Protein distribution across lysate, crude membranes, carbonate-washed membranes and Rtn1-immunoisolated ER membranes from Saccharomyces cerevisiae (rows 1–298 of 3284)

Budding yeast cells expressing a myc-3C-3xFLAG-tagged version of the ER-shaping reticulon Rtn1 were grown in complete synthetic glucose medium and fractionated. Whole-cell lysate, crude membranes pelleted at 100,000 g (P100), P100 membranes washed with sodium carbonate to strip peripheral proteins, and ER membranes immunoisolated from P100 through the tagged Rtn1 bait were compared. This series traces how each purification step enriches ER membranes over other compartments.

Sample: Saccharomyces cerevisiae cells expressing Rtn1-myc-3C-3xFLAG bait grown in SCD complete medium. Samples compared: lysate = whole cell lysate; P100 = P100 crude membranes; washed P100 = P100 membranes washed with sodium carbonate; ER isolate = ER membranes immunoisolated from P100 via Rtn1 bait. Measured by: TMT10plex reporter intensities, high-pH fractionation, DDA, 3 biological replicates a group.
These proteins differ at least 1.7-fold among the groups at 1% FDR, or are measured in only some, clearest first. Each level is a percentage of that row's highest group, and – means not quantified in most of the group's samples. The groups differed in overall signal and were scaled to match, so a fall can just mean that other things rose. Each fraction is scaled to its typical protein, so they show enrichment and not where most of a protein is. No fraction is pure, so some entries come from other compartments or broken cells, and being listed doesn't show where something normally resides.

symbol	protein_name	lysate	P100	washed P100	ER isolate
YBR053C	Uncharacterized protein YBR053C	100	6	<1	–
ILM1	Protein ILM1	<1	5	15	100
YOP1	Protein YOP1	1	4	9	100
ERP3	Protein ERP3	1	5	15	100
DPM1	Dolichol-phosphate mannosyltransferase	2	4	10	100
ERP5	Protein ERP5	2	4	14	100
IST2	Increased sodium tolerance protein 2	2	6	15	100
LNP1	Endoplasmic reticulum junction formation protein lunapark	2	5	16	100
SCS22	Vesicle-associated membrane protein-associated protein SCS22	2	5	14	100
YET1	Endoplasmic reticulum transmembrane protein 1	2	5	16	100
LCB2	Serine palmitoyltransferase 2	2	6	14	100
PBR1	Uncharacterized oxidoreductase YNL181W	2	6	15	100
TCB1	Tricalbin-1	2	6	15	100
EMC3	ER membrane protein complex subunit 3	2	5	16	100
SMP3	GPI mannosyltransferase 4	1	4	14	100
YET3	Endoplasmic reticulum transmembrane protein 3	2	6	16	100
PEX30	Peroxisomal membrane protein PEX30	2	4	11	100
TCB2	Tricalbin-2	2	6	15	100
TAT2	Tryptophan permease	2	10	25	100
TCB3	Tricalbin-3	2	7	17	100
SAC1	Phosphatidylinositol-3-phosphatase SAC1	2	7	16	100
SEC20	Protein transport protein SEC20	3	6	16	100
SRP102	Signal recognition particle receptor subunit beta	3	7	18	100
ERJ5	ER-localized J domain-containing protein 5	2	5	16	100
ERG3	Delta(7)-sterol 5(6)-desaturase ERG3	2	6	17	100
SEC72	Translocation protein SEC72	3	5	9	100
NVJ2	Nucleus-vacuole junction protein 2	3	6	14	100
YPR114W	Uncharacterized TLC domain-containing protein YPR114W	2	7	19	100
LCB1	Serine palmitoyltransferase 1	2	5	13	100
CYB5	Cytochrome b5	3	6	17	100
HRD3	ERAD-associated E3 ubiquitin-protein ligase component HRD3	2	6	15	100
ERG5	C-22 sterol desaturase ERG5	3	7	17	100
OLE1	Acyl-CoA desaturase 1	2	6	17	100
SUR2	Sphingolipid C4-hydroxylase SUR2	2	5	14	100
SEY1	Protein SEY1	2	5	13	100
ERG11	Lanosterol 14-alpha demethylase CYP51	2	6	17	100
SEC66	Translocation protein SEC66	2	6	17	100
GPI16	GPI transamidase component GPI16	3	6	17	100
BIG1	Protein BIG1	3	8	19	100
TYW1	S-adenosyl-L-methionine-dependent tRNA 4-demethylwyosine synthase	2	6	14	100
SEC63	Protein translocation protein SEC63	3	6	17	100
SOP4	Protein SOP4	3	6	18	100
PDI1	Protein disulfide-isomerase	11	11	2	100
SEC62	Translocation protein SEC62	3	6	16	100
ALG11	GDP-Man:Man(3)GlcNAc(2)-PP-Dol alpha-1,2-mannosyltransferase	3	7	16	100
ENV10	SRP-independent targeting protein 2	3	5	15	100
PHO88	SRP-independent targeting protein 3	3	7	18	100
P1707_RE		2	5	11	100
MST28	Multicopy suppressor of SEC21 protein 28	3	7	17	100
OST1	Dolichyl-diphosphooligosaccharide--protein glycosyltransferase subunit 1	3	8	17	100
EMC1	ER membrane protein complex subunit 1	3	7	16	100
SNL1	HSP70 co-chaperone SNL1	3	7	19	100
PGA3	Plasma membrane-associated coenzyme Q6 reductase PGA3	3	7	18	100
YEL043W	Uncharacterized protein YEL043W	3	7	18	100
YPR071W	Uncharacterized membrane protein YPR071W	2	6	17	100
GPI8	GPI-anchor transamidase	2	6	18	100
PFA4	Palmitoyltransferase PFA4	3	6	16	100
ERG25	C-4 methylsterol oxidase ERG25	3	8	21	100
YKL018C-A	Uncharacterized protein YKL018C-A	2	6	15	100
SBH2	Protein transport protein SBH2	3	6	18	100
NNF2	Protein NNF2	3	6	16	100
LAM4	Membrane-anchored lipid-binding protein LAM4	3	8	18	100
PER33	Pore and endoplasmic reticulum protein of 33 kDa	2	7	14	100
GET1	Golgi to ER traffic protein 1	3	6	16	100
YSP2	Membrane-anchored lipid-binding protein YSP2	3	8	19	100
EMC10	Endoplasmic reticulum membrane protein complex subunit 10	3	7	19	100
PBN1	Protein PBN1	3	8	20	100
SCS7	Ceramide very long chain fatty acid hydroxylase SCS7	3	6	14	100
YNR021W	UPF0674 endoplasmic reticulum membrane protein YNR021W	3	7	18	100
YBR096W	Probable thioesterase YBR096W	2	7	15	100
MPD2	Protein disulfide isomerase MPD2	3	8	19	100
MSC7	Putative aldehyde dehydrogenase-like protein YHR039C	3	6	17	100
ALE1	Lysophospholipid acyltransferase	3	6	15	100
SSS1	Protein transport protein SSS1	3	7	20	100
GPI17	GPI transamidase component GPI17	2	7	17	100
PMT6	Dolichyl-phosphate-mannose--protein mannosyltransferase 6	3	7	19	100
YGR026W	Uncharacterized membrane protein YGR026W	2	7	15	100
ERG26	Sterol-4-alpha-carboxylate 3-dehydrogenase ERG26, decarboxylating	3	8	10	100
LIP1	Ceramide synthase subunit LIP1	3	8	22	100
SLC1	1-acyl-sn-glycerol-3-phosphate acyltransferase	3	7	20	100
UBC6	Ubiquitin-conjugating enzyme E2 6	3	6	18	100
ERO1	Endoplasmic oxidoreductin-1	3	7	19	100
FAR10	Factor arrest protein 10	3	8	18	100
SPF1	Endoplasmic reticulum transmembrane helix translocase	3	6	15	100
USE1	Protein transport protein USE1	3	7	18	100
ERG4	Delta(24(24(1)))-sterol reductase ERG4	3	8	19	100
ERP4	Protein ERP4	3	9	22	100
PEX31	Peroxisomal membrane protein PEX31	<1	6	13	100
GSF2	Glucose-signaling factor 2	3	7	19	100
GPI15	Phosphatidylinositol N-acetylglucosaminyltransferase subunit GPI15	3	7	20	100
MMM1	Maintenance of mitochondrial morphology protein 1	3	6	15	100
TED1	Protein TED1	3	7	17	100
LAC1	Ceramide synthase LAC1	3	8	19	100
GPT2	Glycerol-3-phosphate O-acyltransferase 2	3	7	17	100
STB2	Protein STB2	2	9	23	100
HRD1	ERAD-associated E3 ubiquitin-protein ligase HRD1	2	6	14	100
OST5	Dolichyl-diphosphooligosaccharide--protein glycosyltransferase subunit OST5	3	7	22	100
ALG1	Chitobiosyldiphosphodolichol beta-mannosyltransferase	3	6	15	100
ERG29	Ergosterol biosynthesis protein 29	3	8	20	100
SHR3	Secretory component protein SHR3	3	8	19	100
YHR045W	Putative uncharacterized protein YHR045W	3	7	17	100
EMC4	ER membrane protein complex subunit 4	3	8	18	100
YSY6	Protein YSY6	3	9	22	100
LRO1	Phospholipid:diacylglycerol acyltransferase	3	8	20	100
PMT2	Dolichyl-phosphate-mannose--protein mannosyltransferase 2	3	8	19	100
OST2	Dolichyl-diphosphooligosaccharide--protein glycosyltransferase subunit OST2	3	9	23	100
PKR1	V-type ATPase assembly factor PKR1	2	7	21	100
SCS2	Vesicle-associated membrane protein-associated protein SCS2	4	6	17	100
MCD4	GPI ethanolamine phosphate transferase 1	3	7	16	100
PGA2	Processing of GAS1 and ALP protein 2	3	6	18	100
GTB1	Glucosidase 2 subunit beta	8	9	4	100
SLP1	Uncharacterized protein SLP1	3	7	17	100
YOS9	Protein OS-9 homolog	4	7	5	100
SRP101	Signal recognition particle receptor subunit alpha homolog	4	9	4	100
ELO1	Fatty acid elongase 1	3	8	22	100
ERG9	Squalene synthase ERG9	3	7	16	100
HLJ1	Protein HLJ1	3	7	18	100
ERG27	3-keto-steroid reductase ERG27	4	8	18	100
STT3	Dolichyl-diphosphooligosaccharide--protein glycosyltransferase subunit STT3	3	7	18	100
NSG2	Protein NSG2	4	8	21	100
ERP1	Protein ERP1	3	12	32	100
DPL1	Sphingosine-1-phosphate lyase	3	7	17	100
OSM1	Fumarate reductase 2	3	8	19	100
ALG2	Alpha-1,3/1,6-mannosyltransferase ALG2	3	6	17	100
PMT7	Probable dolichyl-phosphate-mannose--protein mannosyltransferase 7	4	8	19	100
SEC12	Guanine nucleotide-exchange factor SEC12	3	9	17	100
WBP1	Dolichyl-diphosphooligosaccharide--protein glycosyltransferase subunit WBP1	3	7	16	100
LAM5	Membrane-anchored lipid-binding protein LAM5	3	7	17	100
PMT1	Dolichyl-phosphate-mannose--protein mannosyltransferase 1	3	8	20	100
OST3	Dolichyl-diphosphooligosaccharide--protein glycosyltransferase subunit 3	3	8	18	100
USA1	U1 SNP1-associating protein 1	3	8	18	100
PRM8	Pheromone-regulated membrane protein 8	3	9	22	100
LAM1	Membrane-anchored lipid-binding protein LAM1	3	8	19	100
PMT5	Dolichyl-phosphate-mannose--protein mannosyltransferase 5	3	6	18	100
LHS1	Heat shock protein 70 homolog LHS1	8	11	3	100
ARE2	Sterol O-acyltransferase 2	3	7	17	100
ELO3	Fatty acid elongase 3	4	8	19	100
SCS3	Acyl-coenzyme A diphosphatase SCS3	3	6	13	100
ALG5	Dolichyl-phosphate beta-glucosyltransferase	3	8	18	100
CNE1	Calnexin homolog	4	6	17	100
BNA5	Kynureninase	100	3	1	6
UBX2	UBX domain-containing protein 2	4	8	19	100
SIP3	Membrane-anchored lipid-binding protein SIP3	3	8	19	100
EMC5	ER membrane protein complex subunit 5	4	8	21	100
EMC2	ER membrane protein complex subunit 2	3	7	13	100
ERV25	Endoplasmic reticulum vesicle protein 25	4	11	29	100
IFA38	Very-long-chain 3-oxoacyl-CoA reductase	4	7	20	100
ALG8	Dolichyl pyrophosphate Glc1Man9GlcNAc2 alpha-1,3-glucosyltransferase	3	7	18	100
TIP20	Protein transport protein TIP20	4	8	11	100
SPC2	Signal peptidase complex subunit 2	4	10	23	100
CHO2	Phosphatidylethanolamine N-methyltransferase	3	7	16	100
PEX29	Peroxisomal membrane protein PEX29	3	7	13	100
PMT4	Dolichyl-phosphate-mannose--protein mannosyltransferase 4	3	7	18	100
CWH43	Protein CWH43	3	9	23	100
IZH4	ADIPOR-like receptor IZH4	3	7	17	100
SCT1	Glycerol-3-phosphate O-acyltransferase 1	3	7	18	100
PMT3	Dolichyl-phosphate-mannose--protein mannosyltransferase 3	3	8	19	100
SEC61	Protein transport protein SEC61	3	7	17	100
EXP1	ER export of PMA1 protein 1	4	8	20	100
CST26	2-acyl-1-lysophosphatidylinositol acyltransferase	4	9	20	100
SPC3	Signal peptidase complex subunit 3	4	7	19	100
ATG15	Putative lipase ATG15	3	9	20	100
YUR1	Probable mannosyltransferase YUR1	3	7	17	100
SWP1	Dolichyl-diphosphooligosaccharide--protein glycosyltransferase subunit SWP1	4	7	18	100
ARE1	Sterol O-acyltransferase 1	3	8	17	100
ERG28	Ergosterol biosynthetic protein 28	2	6	17	100
MNS1	Endoplasmic reticulum mannosyl-oligosaccharide 1,2-alpha-mannosidase	4	7	16	100
NSG1	Protein NSG1	4	8	22	100
ATG40	Autophagy-related protein 40	3	8	14	100
ALG9	Alpha-1,2-mannosyltransferase ALG9	4	10	24	100
STE24	CAAX prenyl protease 1	4	8	18	100
RTN2	Reticulon-like protein 2	2	4	10	100
EMP65	Endoplasmic reticulum membrane protein 65	3	7	17	100
ZRG17	Protein ZRG17	4	10	23	100
FRT1	Protein HPH1	4	8	19	100
PIS1	CDP-diacylglycerol--inositol 3-phosphatidyltransferase	3	6	14	100
IRC22	Increased recombination centers protein 22	4	7	18	100
SSH1	Sec sixty-one protein homolog	4	9	18	100
DGA1	Diacylglycerol O-acyltransferase 1	4	8	18	100
SHE10	Outer spore wall assembly protein SHE10	4	9	22	100
GWT1	GPI-anchored wall transfer protein 1	3	7	15	100
RKI1	Ribose-5-phosphate isomerase	100	10	2	3
FMP27	Protein FMP27, mitochondrial	3	8	18	100
VPH2	Vacuolar ATPase assembly integral membrane protein VPH2	4	8	19	100
ELO2	Fatty acid elongase 2	4	8	20	100
GUP1	Membrane-bound O-acyltransferase GUP1	3	9	20	100
BRR6	Nucleus export protein BRR6	5	6	18	100
EUG1	Protein disulfide-isomerase EUG1	9	9	5	100
YNL320W	Uncharacterized membrane protein YNL320W	4	9	21	100
ERG1	Squalene epoxidase ERG1	5	8	18	100
SEC11	Signal peptidase complex catalytic subunit SEC11	4	8	22	100
CSG2	Mannosyl phosphorylinositol ceramide synthase regulatory protein CSG2	3	10	23	100
SEI1	Seipin	4	8	22	100
ALG12	Dol-P-Man:Man(7)GlcNAc(2)-PP-Dol alpha-1,6-mannosyltransferase	4	8	17	100
ICE2	Protein ICE2	3	9	19	100
PSG1	PMA1 stabilization in the Golgi protein 1	5	13	36	100
HUT1	UDP-galactose transporter homolog 1	3	9	18	100
OSH2	Oxysterol-binding protein homolog 2	5	11	9	100
OSH3	Oxysterol-binding protein homolog 3	5	9	11	100
CPT1	Cholinephosphotransferase 1	3	7	17	100
LCB3	Dihydrosphingosine 1-phosphate phosphatase LCB3	4	8	17	100
EPT1	Choline/ethanolaminephosphotransferase 1	5	12	31	100
IRE1	Serine/threonine-protein kinase/endoribonuclease IRE1	5	9	20	100
CUP1-1	Copper metallothionein 1-1	100	9	11	<1
TSC13	Very-long-chain enoyl-CoA reductase	5	8	21	100
SEC22	Protein transport protein SEC22	5	17	40	100
YOR097C	Uncharacterized protein YOR097C	3	5	12	100
CWH41	Mannosyl-oligosaccharide glucosidase	9	8	4	100
YGL140C	Uncharacterized membrane protein YGL140C	4	8	18	100
AYR1	NADPH-dependent 1-acyldihydroxyacetone phosphate reductase	5	10	16	100
MTC4	Maintenance of telomere capping protein 4	5	8	20	100
OPI1	Transcriptional repressor OPI1	5	10	22	100
YMR209C	Uncharacterized protein YMR209C	4	8	16	100
SSM4	ERAD-associated E3 ubiquitin-protein ligase DOA10	4	8	18	100
SED4	Putative guanine nucleotide-exchange factor SED4	5	13	30	100
SVP26	Protein SVP26	4	11	26	100
BBC1	Myosin tail region-interacting protein MTI1	6	12	5	100
MPO1	2-hydroxy-palmitic acid dioxygenase MPO1	4	9	23	100
RRP15	Ribosomal RNA-processing protein 15	24	40	3	100
NOP16	Nucleolar protein 16	19	38	2	100
SCJ1	DnaJ-related protein SCJ1	5	11	8	100
GPI12	N-acetylglucosaminyl-phosphatidylinositol de-N-acetylase	5	9	19	100
CBR1	NADH-cytochrome b5 reductase 1	5	10	22	100
SEG2	Eisosome protein SEG2	5	10	18	100
JEM1	DnaJ-like chaperone JEM1	7	16	5	100
GPI13	GPI ethanolamine phosphate transferase 3	4	7	18	100
EMP24	Endosomal protein P24B	5	12	25	100
ISC1	Inositol phosphosphingolipids phospholipase C	5	12	24	100
CHO1	CDP-diacylglycerol--serine O-phosphatidyltransferase	5	9	20	100
MGA2	Protein MGA2	5	10	23	100
SYF2	Pre-mRNA-splicing factor SYF2	83	100	3	23
ORM2	Protein ORM2	4	9	18	100
LAM6	Membrane-anchored lipid-binding protein LAM6	5	7	17	100
OSW7	Outer spore wall protein 7	5	10	27	100
DUT1	Deoxyuridine 5'-triphosphate nucleotidohydrolase	100	12	6	3
GPC1	Glycerophosphocholine acyltransferase 1	4	7	15	100
BST1	GPI inositol-deacylase	5	11	26	100
HFD1	Fatty aldehyde dehydrogenase HFD1	4	8	18	100
NTE1	Lysophospholipase NTE1	4	8	18	100
GPI10	GPI mannosyltransferase 3	4	9	20	100
GPI2	Phosphatidylinositol N-acetylglucosaminyltransferase GPI2 subunit	4	8	18	100
FAR8	Factor arrest protein 8	7	12	5	100
IKS1	Probable serine/threonine-protein kinase IKS1	4	9	19	100
OSH6	Oxysterol-binding protein homolog 6	6	14	9	100
RFT1	Man(5)GlcNAc(2)-PP-dolichol translocation protein RFT1	4	12	26	100
VPS70	Vacuolar protein sorting-associated protein 70	5	10	19	100
SPT23	Protein SPT23	6	10	22	100
MDM1	Structural protein MDM1	5	9	21	100
ERV46	ER-derived vesicles protein ERV46	6	19	44	100
MNL1	ER degradation-enhancing alpha-mannosidase-like protein 1	6	8	12	100
EHT1	Medium-chain fatty acid ethyl ester synthase/esterase 2	5	10	19	100
KRE5	Killer toxin-resistance protein 5	9	10	7	100
UBC7	Ubiquitin-conjugating enzyme E2 7	5	10	19	100
GMC1	Putative multicopper oxidase GMC1	6	12	24	100
SPE3	Spermidine synthase SPE3	100	9	6	4
ERP2	Protein ERP2	5	15	34	100
ALG3	Dol-P-Man:Man(5)GlcNAc(2)-PP-Dol alpha-1,3-mannosyltransferase	5	9	20	100
VPS64	Vacuolar protein sorting-associated protein 64	7	12	21	100
HYP2	Eukaryotic translation initiation factor 5A-1	66	100	7	36
ERV41	ER-derived vesicles protein ERV41	6	21	52	100
PGA1	GPI mannosyltransferase 2 subunit PGA1	5	12	25	100
KHA1	K(+)/H(+) antiporter 1	5	11	26	100
BRL1	Nucleus export protein BRL1	6	9	21	100
YBL086C	Uncharacterized protein YBL086C	5	10	9	100
ESC1	Silent chromatin protein ESC1	7	10	13	100
LOA1	Lysophosphatidic acid:oleoyl-CoA acyltransferase 1	5	9	22	100
PTH2	Peptidyl-tRNA hydrolase 2	7	13	32	100
WRS1	Tryptophan--tRNA ligase, cytoplasmic	100	15	5	4
VAN1	Mannan polymerase I complex VAN1 subunit	7	19	48	100
ERV29	ER-derived vesicles protein ERV29	6	12	27	100
DSL1	Protein transport protein DSL1	6	10	18	100
ANR2	Uncharacterized protein ANR2	6	11	18	100
MSC1	Meiotic sister chromatid recombination protein 1	3	7	17	100
YJR015W	Uncharacterized endoplasmic reticulum membrane protein YJR015W	6	8	18	100
NCP1	NADPH--cytochrome P450 reductase	5	9	18	100
ECM3	Protein ECM3	6	12	29	100
LAG1	Ceramide synthase LAG1	5	10	22	100
VMA22	Vacuolar ATPase assembly protein VMA22	8	12	7	100
YPR063C	Uncharacterized protein YPR063C	5	9	19	100
MGE1	GrpE protein homolog, mitochondrial	100	21	2	7
YLR257W	Uncharacterized protein YLR257W	100	39	7	15
CCH1	Calcium-channel protein CCH1	7	16	36	100
POM152	Nucleoporin POM152	7	12	31	100
DFM1	DER1-like family member protein 1	6	16	32	100
HMT1	Protein arginine N-methyltransferase 1	100	29	11	4
GAP1	General amino-acid permease GAP1	5	20	52	100
EOS1	N-glycosylation protein EOS1	5	8	17	100
SIL1	Nucleotide exchange factor SIL1	14	14	7	100
ERG24	Delta(14)-sterol reductase ERG24	4	12	22	100
PFD1	Prefoldin subunit 1	100	23	6	7
HMX1	Heme-binding protein HMX1	5	9	19	100
ADH6	NADP-dependent alcohol dehydrogenase 6	100	13	4	–
PTR2	Peptide transporter PTR2	6	22	58	100
SEC39	Protein transport protein SEC39	7	11	20	100
YNL247W	Cysteine--tRNA ligase	100	11	4	6
TSC10	3-ketodihydrosphingosine reductase TSC10	6	10	23	100
ERG10	Acetyl-CoA acetyltransferase	100	20	7	3
AIM21	Altered inheritance of mitochondria protein 21	17	22	5	100

Proteins that peak in the ER isolate are largely integral ER membrane proteins, including the reticulon partner YOP1, the junction protein lunapark (LNP1), serine palmitoyltransferase subunits LCB1 and LCB2, ERG3, DPM1 and the tricalbins and IST2 that tether cortical ER to the plasma membrane. Ribosomal protein RPL18A is highest in carbonate-washed membranes and much lower in the ER isolate, consistent with ribosomes being removed during isolation. The ER isolate is an affinity enrichment, not a pure organelle, so proteins from other membranes remain detectable at lower levels.